# Proteome of mouse E14 embryonic stem cells in normoxia and after 48 hours or 7 days of hypoxia

Feeder-free mouse E14 embryonic stem cells were grown in serum and LIF either at atmospheric oxygen (20%) or at 2% oxygen for 48 hours or 7 days, and whole-cell proteomes were compared. Low oxygen stabilises the transcription factor HIF1α, which switches on genes for glycolysis, collagen modification and other adaptive programmes. Early mammalian embryos develop at low oxygen, so hypoxic culture is thought to be closer to physiological conditions.

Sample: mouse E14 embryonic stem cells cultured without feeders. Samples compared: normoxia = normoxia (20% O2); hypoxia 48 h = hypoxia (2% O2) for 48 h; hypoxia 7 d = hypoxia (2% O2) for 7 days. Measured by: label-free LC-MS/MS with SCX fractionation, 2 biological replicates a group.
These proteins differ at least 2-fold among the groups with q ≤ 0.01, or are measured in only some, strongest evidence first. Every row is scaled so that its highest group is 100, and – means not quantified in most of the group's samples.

Gene,Protein id,Name,normoxia,hypoxia 48 h,hypoxia 7 d
Anxa2,P07356,Annexin A2,15,52,100
Pgm1,Q9D0F9,Phosphoglucomutase-1,14,61,100
Ndrg1,Q62433,Protein NDRG1,15,54,100
Pfkp,Q9WUA3,"ATP-dependent 6-phosphofructokinase, platelet type",22,65,100
Upp1,P52624,Uridine phosphorylase 1,24,69,100
Odc1,P00860,Ornithine decarboxylase,100,29,11
P4ha1,Q60715,Prolyl 4-hydroxylase subunit alpha-1,27,86,100
Tpi1,P17751,Triosephosphate isomerase,34,86,100
Pfkl,P12382,"ATP-dependent 6-phosphofructokinase, liver type",31,89,100
Tgm2,P21981,Protein-glutamine gamma-glutamyltransferase 2,–,100,19
Ppp1r12c,Q3UMT1,Protein phosphatase 1 regulatory subunit 12C,21,100,–
Plod2,Q9R0B9,"Procollagen-lysine,2-oxoglutarate 5-dioxygenase 2",31,62,100
Aldoc,P05063,Fructose-bisphosphate aldolase C,31,94,100
Igf2bp2,Q5SF07,Insulin-like growth factor 2 mRNA-binding protein 2,39,43,100
Pgk1,P09411,Phosphoglycerate kinase 1,44,89,100
Ldha,P06151,L-lactate dehydrogenase A chain,45,100,92
Acp6,Q8BP40,Lysophosphatidic acid phosphatase type 6,45,72,100
Aldoa,P05064,Fructose-bisphosphate aldolase A,47,84,100
Ero1a,Q8R180,ERO1-like protein alpha,41,77,100
Epha2,Q03145,Ephrin type-A receptor 2,100,70,50
Kdm4c,Q8VCD7,Lysine-specific demethylase 4C,47,91,100

Most of the varying proteins are classic hypoxia-inducible targets, including the glycolytic enzymes Pgk1, Pfkl, Pfkp, Tpi1, Aldoa and Aldoc, along with Ndrg1, P4ha1, Plod2, Ero1a and Kdm4c; they mostly rise further from 48 hours to 7 days, whereas Ldha is already at its highest at 48 hours. Odc1 and Epha2 move the other way and are highest in normoxia. Tgm2 was not detected in normoxic cells and is highest after 48 hours of hypoxia.